Proteomes of day-12 human induced neurons lacking single ER-phagy receptors or ATG12 [1-205 of 410]

H9 human embryonic stem cells were converted to neurons by NGN2 induction and analysed at day 12. Wild type was compared with an ATG12 knockout and with single knockouts of five ER-phagy receptors: CCPG1, TEX264, FAM134A (RETREG2), FAM134B (RETREG1) and FAM134C (RETREG3). These receptors sit in the ER membrane and bind LC3/GABARAP proteins so that pieces of ER can be engulfed by autophagosomes.

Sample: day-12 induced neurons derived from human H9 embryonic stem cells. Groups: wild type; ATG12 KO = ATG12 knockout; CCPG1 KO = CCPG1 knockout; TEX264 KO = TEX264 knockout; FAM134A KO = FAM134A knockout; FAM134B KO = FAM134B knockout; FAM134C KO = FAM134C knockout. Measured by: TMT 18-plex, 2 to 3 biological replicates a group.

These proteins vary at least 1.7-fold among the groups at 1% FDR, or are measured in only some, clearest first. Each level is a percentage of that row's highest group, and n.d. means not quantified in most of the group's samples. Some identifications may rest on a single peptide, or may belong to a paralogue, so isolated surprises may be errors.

symbol,protein id,protein name,wild type,ATG12 KO,CCPG1 KO,TEX264 KO,FAM134A KO,FAM134B KO,FAM134C KO
RETREG3,Q86VR2,Reticulophagy regulator 3,57,100,52,46,56,46,4
RETREG2,Q8NC44,Reticulophagy regulator 2,58,100,70,65,7,52,74
CRYZ,Q08257,Quinone oxidoreductase,86,100,90,90,95,95,11
PCDHGB7,Q9Y5F8,Protocadherin gamma-B7,26,100,17,69,11,22,49
CALCOCO1,Q9P1Z2,Calcium-binding and coiled-coil domain-containing protein 1,13,100,17,12,13,12,12
TAGLN,Q01995,Transgelin,48,17,31,100,35,14,13
PRKAR1A,P10644,cAMP-dependent protein kinase type I-alpha regulatory subunit,26,100,26,26,26,24,28
AKAP11,Q9UKA4,A-kinase anchor protein 11,22,100,25,21,23,23,26
GABARAPL2,P60520,Gamma-aminobutyric acid receptor-associated protein-like 2,22,100,27,27,25,25,26
CEP131,Q9UPN4,Centrosomal protein of 131 kDa,33,100,38,33,29,34,25
PCM1,Q15154,Pericentriolar material 1 protein,45,100,45,41,40,44,35
TAX1BP1,Q86VP1,Tax1-binding protein 1,40,100,43,41,39,39,39
PRKACB,P22694,cAMP-dependent protein kinase catalytic subunit beta,47,100,38,45,43,37,48
REEP4,Q9H6H4,Receptor expression-enhancing protein 4,69,100,69,59,65,62,35
CTC1,Q2NKJ3,CST complex subunit CTC1,7,7,10,11,10,14,100
FABP7,O15540,"Fatty acid-binding protein, brain",56,37,44,100,51,36,38
GABARAPL1,Q9H0R8,Gamma-aminobutyric acid receptor-associated protein-like 1,47,100,38,41,41,36,40
LAMB2,P55268,Laminin subunit beta-2,21,100,40,90,36,35,65
CRABP2,P29373,Cellular retinoic acid-binding protein 2,50,100,38,77,71,43,98
ATG5,Q9H1Y0,Autophagy protein 5,87,42,90,98,100,96,93
SYN3,O14994,Synapsin-3,44,79,50,100,66,38,68
DCTPP1,Q9H773,dCTP pyrophosphatase 1,100,82,60,70,78,33,81
RPL8,P62917,Large ribosomal subunit protein uL2,19,46,79,100,65,81,63
PGAM2,P15259,Phosphoglycerate mutase 2,52,77,44,37,40,59,100
RB1CC1,Q8TDY2,RB1-inducible coiled-coil protein 1,91,49,94,97,94,100,99
LAMC1,P11047,Laminin subunit gamma-1,25,100,51,95,43,36,65
DCC,P43146,Netrin receptor DCC,50,84,47,51,64,41,100
NLRP2,Q9NX02,"NACHT, LRR and PYD domains-containing protein 2",85,100,77,52,44,42,55
ATAD2,Q6PL18,ATPase family AAA domain-containing protein 2,75,44,100,68,65,81,45
TRIM4,Q9C037,E3 ubiquitin-protein ligase TRIM4,76,83,96,44,100,94,38
REEP2,Q9BRK0,Receptor expression-enhancing protein 2,49,100,60,59,65,47,42
RASAL1,O95294,RasGAP-activating-like protein 1,80,42,81,51,48,100,28
IRGQ,Q8WZA9,Immunity-related GTPase family Q protein,48,100,42,59,52,50,64
ANXA2,P07355,Annexin A2,68,65,72,100,65,46,44
CCNA2,P20248,Cyclin-A2,83,47,86,76,73,100,53
ATG16L1,Q676U5,Autophagy-related protein 16-1,95,43,89,88,100,95,98
SYNGR3,O43761,Synaptogyrin-3,50,100,54,66,56,43,79
UHRF1,Q96T88,E3 ubiquitin-protein ligase UHRF1,77,49,100,70,71,85,45
ENY2,Q9NPA8,Transcription and mRNA export factor ENY2,29,44,98,100,86,88,63
C6orf47,O95873,Uncharacterized protein C6orf47,51,100,41,40,47,39,49
COX6C,P09669,Cytochrome c oxidase subunit 6C,27,36,100,82,58,60,48
SGIP1,Q9BQI5,SH3-containing GRB2-like protein 3-interacting protein 1,54,88,52,85,66,49,100
TGFB1,P01137,Transforming growth factor beta-1 proprotein,45,35,100,60,73,86,50
LAMB1,P07942,Laminin subunit beta-1,25,100,56,99,51,34,69
COX5B,P10606,"Cytochrome c oxidase subunit 5B, mitochondrial",30,21,100,52,50,66,65
MKI67,P46013,Proliferation marker protein Ki-67,78,52,100,76,78,97,56
PRKACA,P17612,cAMP-dependent protein kinase catalytic subunit alpha,52,100,40,38,49,40,49
PRAF2,O60831,PRA1 family protein 2,45,66,56,60,55,53,100
RAB33B,Q9H082,Ras-related protein Rab-33B,100,45,92,94,90,86,91
LAMA1,P25391,Laminin subunit alpha-1,25,93,51,100,45,32,66
RTN1,Q16799,Reticulon-1,54,100,53,70,64,44,85
LGALS3,P17931,Galectin-3,32,88,56,100,47,32,76
NID1,P14543,Nidogen-1,27,78,58,100,46,37,59
ARFGEF3,Q5TH69,Brefeldin A-inhibited guanine nucleotide-exchange protein 3,50,100,54,66,68,52,99
M6PR,P20645,Cation-dependent mannose-6-phosphate receptor,49,100,33,51,38,52,54
AURKB,Q96GD4,Aurora kinase B,96,55,100,69,74,90,52
REEP1,Q9H902,Receptor expression-enhancing protein 1,56,100,67,82,55,47,44
DBI,P07108,Acyl-CoA-binding protein,100,31,33,32,49,94,100
CDH22,Q9UJ99,Cadherin-22,47,91,60,55,78,58,100
OARD1,Q9Y530,ADP-ribose glycohydrolase OARD1,35,38,96,99,79,100,73
MDK,P21741,Midkine,50,82,24,47,32,100,45
LIN28A,Q9H9Z2,Protein lin-28 homolog A,42,56,74,100,69,72,66
MME,P08473,Neprilysin,85,53,100,71,68,96,52
KIF11,P52732,Kinesin-like protein KIF11,92,55,95,82,82,100,61
BSCL2,Q96G97,Seipin,57,100,49,46,56,40,66
AUTS2,Q8WXX7,Autism susceptibility gene 2 protein,35,45,88,100,92,86,81
RBKS,Q9H477,Ribokinase,62,87,49,75,72,58,100
PSAP,P07602,Prosaposin,30,30,96,75,91,100,96
TOP2A,P11388,DNA topoisomerase 2-alpha,100,54,98,68,76,87,54
KIF4A,O95239,Chromosome-associated kinesin KIF4A,91,55,96,80,77,100,60
TSC22D2,O75157,TSC22 domain family protein 2,90,100,43,44,44,38,48
SGO1,Q5FBB7,Shugoshin 1,85,52,100,79,74,96,52
FN1,P02751,Fibronectin,33,86,59,100,53,39,72
FAM65B,F5GX51,F5GX51_HUMAN Protein FAM65B,55,100,50,56,71,52,88
MRPS11,P82912,Small ribosomal subunit protein uS11m,39,46,100,83,86,95,80
HMGB1,P09429,High mobility group protein B1,32,41,76,100,68,87,70
PODXL,O00592,Podocalyxin,59,100,40,61,43,49,56
KIF22,Q14807,Kinesin-like protein KIF22,77,47,100,81,69,90,52
FSAF1,Q8NDD1,40S small subunit processome assembly factor 1,44,55,88,100,92,84,79
AP1G2,O75843,AP-1 complex subunit gamma-like 2,27,88,51,100,45,34,76
YAP1,P46937,Transcriptional coactivator YAP1,76,42,81,100,70,82,54
MRPS12,O15235,Small ribosomal subunit protein uS12m,53,100,24,38,35,54,56
ADPRHL1,Q8NDY3,Inactive ADP-ribosyltransferase ARH2,46,82,47,45,71,48,100
MCM6,Q14566,DNA replication licensing factor MCM6,86,55,92,79,79,100,58
CBLN1,P23435,Cerebellin-1,62,100,57,53,61,59,99
EPHA3,P29320,Ephrin type-A receptor 3,57,99,60,61,62,51,100
COL4A2,P08572,Collagen alpha-2(IV) chain,29,100,38,99,42,57,58
GINS4,Q9BRT9,DNA replication complex GINS protein SLD5,87,53,91,83,80,100,58
BPNT2,Q9NX62,"Golgi-resident adenosine 3',5'-bisphosphate 3'-phosphatase",70,100,73,62,62,64,56
FANCI,Q9NVI1,Fanconi anemia group I protein,100,54,89,71,76,95,59
CRABP1,P29762,Cellular retinoic acid-binding protein 1,61,69,56,100,71,49,65
CENPH,Q9H3R5,Centromere protein H,86,56,100,83,78,99,61
TCF4,P15884,Transcription factor 4,76,54,100,71,74,84,59
UNCX,A6NJT0,Homeobox protein unc-4 homolog,70,90,70,96,75,54,100
PDXDC1,Q6P996,Pyridoxal-dependent decarboxylase domain-containing protein 1,85,57,87,100,94,91,91
MND1,Q9BWT6,Meiotic nuclear division protein 1 homolog,87,51,88,79,75,100,52
TYMS,P04818,Thymidylate synthase,75,48,82,68,74,100,54
TPX2,Q9ULW0,Targeting protein for Xklp2,76,52,100,77,75,82,56
RAC3,P60763,Ras-related C3 botulinum toxin substrate 3,41,60,96,100,98,100,93
WDR73,Q6P4I2,Integrator complex assembly factor WDR73,100,69,36,38,42,45,50
FANCD2,Q9BXW9,Fanconi anemia group D2 protein,100,57,87,73,79,100,55
PEA15,Q15121,Astrocytic phosphoprotein PEA-15,100,33,43,31,57,86,98
SCN3A,Q9NY46,Sodium channel protein type 3 subunit alpha,34,60,89,100,79,72,81
ARPP19,P56211,cAMP-regulated phosphoprotein 19,60,38,81,61,80,87,100
GOLGB1,Q14789,Golgin subfamily B member 1,90,56,100,99,90,85,92
YBX1,P67809,Y-box-binding protein 1,47,51,85,100,82,87,84
RRM2,P31350,Ribonucleoside-diphosphate reductase subunit M2,96,58,96,82,82,100,58
HID1,Q8IV36,Protein HID1,59,100,62,75,59,54,68
ONECUT3,O60422,One cut domain family member 3,53,92,71,100,78,53,98
CCNB2,O95067,G2/mitotic-specific cyclin-B2,88,49,93,71,78,100,53
PXDN,Q92626,Peroxidasin homolog,38,87,67,100,56,46,67
ANLN,Q9NQW6,Anillin,81,53,89,81,79,100,63
ATG9A,Q7Z3C6,Autophagy-related protein 9A,59,100,51,51,46,58,54
PTMA,P06454,Prothymosin alpha,72,46,93,100,91,88,74
SUMF2,Q8NBJ7,Inactive C-alpha-formylglycine-generating enzyme 2,35,55,100,88,72,68,62
MCM4,P33991,DNA replication licensing factor MCM4,85,57,91,82,79,100,60
LHX4,Q969G2,LIM/homeobox protein Lhx4,79,100,45,57,59,50,88
CENPF,P49454,Centromere protein F,91,57,100,80,77,87,61
TIMM10,P62072,Mitochondrial import inner membrane translocase subunit Tim10,100,60,54,38,49,39,50
SYAP1,Q96A49,Synapse-associated protein 1,70,100,53,52,51,49,51
CHAF1A,Q13111,Chromatin assembly factor 1 subunit A,96,57,100,79,73,83,56
CPLX1,O14810,Complexin-1,100,43,69,35,68,100,96
MRPL53,Q96EL3,Large ribosomal subunit protein mL53,36,49,100,64,75,69,63
TINAGL1,Q9GZM7,Tubulointerstitial nephritis antigen-like,31,92,59,100,55,53,80
TMEM167A,Q8TBQ9,Protein kish-A,89,100,50,40,50,41,48
PRC1,O43663,Protein regulator of cytokinesis 1,100,57,91,75,83,94,52
GKAP1,Q5VSY0,G kinase-anchoring protein 1,75,55,86,84,81,100,65
NUP37,Q8NFH4,Nucleoporin Nup37,38,41,100,94,66,74,53
DHFR,P00374,Dihydrofolate reductase,83,49,87,78,72,100,53
SPAG5,Q96R06,Sperm-associated antigen 5,82,51,90,80,75,100,54
HMGA2,P52926,High mobility group protein HMGI-C,43,52,59,100,62,45,75
MAGT1,Q9H0U3,Dolichyl-diphosphooligosaccharide--protein glycosyltransferase subunit MAGT1,100,79,62,48,52,42,51
CDK1,P06493,Cyclin-dependent kinase 1,89,57,90,83,83,100,63
QKI,Q96PU8,KH domain-containing RNA-binding protein QKI,100,57,96,80,71,91,56
KIFC1,Q9BW19,Kinesin-like protein KIFC1,77,58,91,84,77,100,61
MCM7,P33993,DNA replication licensing factor MCM7,100,61,86,73,80,96,56
MGST3,O14880,"Glutathione S-transferase 3, mitochondrial",79,100,63,62,60,54,58
ESCO2,Q56NI9,N-acetyltransferase ESCO2,90,55,100,77,80,96,59
ADCY4,Q8NFM4,Adenylate cyclase type 4,69,100,30,38,43,67,61
PSMC3IP,Q9P2W1,Homologous-pairing protein 2 homolog,100,57,94,79,80,100,61
PALMD,Q9NP74,Palmdelphin,77,54,100,95,74,74,62
NUSAP1,Q9BXS6,Nucleolar and spindle-associated protein 1,72,53,93,91,86,100,70
CALCOCO2,Q13137,Calcium-binding and coiled-coil domain-containing protein 2,56,100,62,62,55,61,55
KIAA1671,Q9BY89,Uncharacterized protein KIAA1671,82,57,100,83,73,93,57
CLVS2,Q5SYC1,Clavesin-2,59,100,63,74,70,48,79
TACC3,Q9Y6A5,Transforming acidic coiled-coil-containing protein 3,100,56,89,85,80,99,59
HMG20B,Q9P0W2,SWI/SNF-related matrix-associated actin-dependent regulator of chromatin subfamily E member 1-related,100,65,56,48,55,60,47
USP28,Q96RU2,Ubiquitin carboxyl-terminal hydrolase 28,98,49,91,83,81,100,62
HSPA2,P54652,Heat shock-related 70 kDa protein 2,68,84,72,56,61,66,100
CFL1,P23528,Cofilin-1,59,100,37,61,57,73,79
ARRB1,P49407,Beta-arrestin-1,65,100,55,73,70,56,89
LIMCH1,Q9UPQ0,LIM and calponin homology domains-containing protein 1,64,54,80,100,84,77,72
SDC2,P34741,Syndecan-2,53,44,100,74,66,73,42
PLPP6,Q8IY26,Polyisoprenoid diphosphate/phosphate phosphohydrolase PLPP6,51,100,36,63,51,68,74
RPP14,O95059,Ribonuclease P protein subunit p14,100,67,43,44,55,58,65
RPL18A,Q02543,Large ribosomal subunit protein eL20,33,45,94,100,67,74,57
DRG2,P55039,Developmentally-regulated GTP-binding protein 2,100,99,89,89,94,96,57
UGCG,Q16739,Ceramide glucosyltransferase,70,100,64,60,62,57,66
MFSD10,Q14728,Major facilitator superfamily domain-containing protein 10,84,100,61,53,61,46,63
ALCAM,Q13740,CD166 antigen,56,69,77,100,71,61,77
NTM,Q9P121,Neurotrimin,68,99,75,90,76,54,100
ISL1,P61371,Insulin gene enhancer protein ISL-1,77,52,87,100,85,92,63
DPH1,Q9BZG8,2-(3-amino-3-carboxypropyl)histidine synthase subunit 1,100,85,63,54,69,68,65
FANCG,O15287,Fanconi anemia group G protein,100,56,75,63,69,84,53
ARL6IP6,Q8N6S5,ADP-ribosylation factor-like protein 6-interacting protein 6,100,71,57,50,55,46,54
EIF1B,O60739,Eukaryotic translation initiation factor 1b,45,50,82,94,75,100,83
CDKN1B,P46527,Cyclin-dependent kinase inhibitor 1B,59,47,74,87,83,74,100
SYVN1,Q86TM6,E3 ubiquitin-protein ligase synoviolin,100,88,66,55,63,47,62
TMF1,P82094,TATA element modulatory factor,64,100,64,57,61,57,58
RADIL,Q96JH8,Ras-associating and dilute domain-containing protein,79,100,60,63,67,52,81
PEX3,P56589,Peroxisomal biogenesis factor 3,80,100,59,50,56,54,55
MAP2,P11137,Microtubule-associated protein 2,66,85,64,84,77,57,100
RAB6B,Q9NRW1,Ras-related protein Rab-6B,64,100,64,70,75,58,77
RAB5IF,Q9BUV8,GEL complex subunit OPTI,100,88,55,48,53,44,50
GMPR2,H0YNJ6,H0YNJ6_HUMAN GMP reductase,44,100,29,45,39,62,58
SLC2A1,P11166,"Solute carrier family 2, facilitated glucose transporter member 1",78,66,85,100,75,68,53
GINS2,Q9Y248,DNA replication complex GINS protein PSF2,73,47,100,81,74,97,50
CHAF1B,Q13112,Chromatin assembly factor 1 subunit B,97,61,100,76,74,80,57
PWP1,Q13610,Periodic tryptophan protein 1 homolog,42,58,99,100,81,84,70
FANCA,O15360,Fanconi anemia group A protein,100,55,88,80,79,92,57
CTDSPL2,Q05D32,CTD small phosphatase-like protein 2,77,57,100,73,75,81,62
ARRB2,P32121,Beta-arrestin-2,100,76,49,46,57,58,54
ABHD10,Q9NUJ1,"Palmitoyl-protein thioesterase ABHD10, mitochondrial",42,61,100,90,87,88,74
GDPD1,Q8N9F7,Lysophospholipase D GDPD1,75,100,63,60,62,53,69
STS,P08842,Steryl-sulfatase,78,100,72,65,72,57,80
NID2,Q14112,Nidogen-2,35,74,66,100,50,44,65
PRPH,P41219,Peripherin,71,69,77,100,73,55,68
MT-ND4,P03905,NADH-ubiquinone oxidoreductase chain 4,100,100,61,43,68,54,46
ONECUT1,Q9UBC0,Hepatocyte nuclear factor 6,85,57,100,72,70,79,56
SLC35B2,Q8TB61,Adenosine 3'-phospho 5'-phosphosulfate transporter 1,75,100,69,51,62,55,55
TIMM8B,Q9Y5J9,Mitochondrial import inner membrane translocase subunit Tim8 B,100,44,81,37,71,65,62
CCNB1,P14635,G2/mitotic-specific cyclin-B1,100,58,92,83,90,95,67
NDUFA3,O95167,NADH dehydrogenase [ubiquinone] 1 alpha subcomplex subunit 3,100,88,61,48,52,50,59
INCENP,Q9NQS7,Inner centromere protein,87,65,100,76,71,90,54
PEG10,Q86TG7,Retrotransposon-derived protein PEG10,75,100,55,88,71,66,91
CHML,P26374,Rab proteins geranylgeranyltransferase component A 2,48,100,39,55,52,69,56
PARL,Q9H300,"Presenilin-associated rhomboid-like protein, mitochondrial",92,100,73,56,61,56,59
PEX16,Q9Y5Y5,Peroxisomal membrane protein PEX16,81,100,66,48,59,50,52
JPT1,Q9UK76,Jupiter microtubule associated homolog 1,63,49,62,67,67,89,100
STXBP5L,Q9Y2K9,Syntaxin-binding protein 5-like,100,95,54,59,61,53,54
COX5A,P20674,"Cytochrome c oxidase subunit 5A, mitochondrial",100,49,84,44,71,77,81
TNPO2,O14787,Transportin-2,100,97,40,49,53,68,64
SERINC1,Q9NRX5,Serine incorporator 1,74,100,71,73,59,50,67
SNTB2,Q13425,Beta-2-syntrophin,51,58,100,85,81,80,64
ABCA12,Q86UK0,Glucosylceramide transporter ABCA12,68,48,100,78,81,85,96

The FAM134A and FAM134C knockouts lose their own products: FAM134A (RETREG2) in the FAM134A line and FAM134C (RETREG3) in the FAM134C line. ATG12 loss raises autophagy receptors such as CALCOCO1 and TAX1BP1 and the ATG8-family protein GABARAPL2, while ATG5 and RB1CC1 are lower. Each knockout is an individual clone, so isolated shifts such as transgelin and FABP7 in the TEX264 line, or CTC1 in the FAM134C line, may reflect clonal variation rather than receptor function.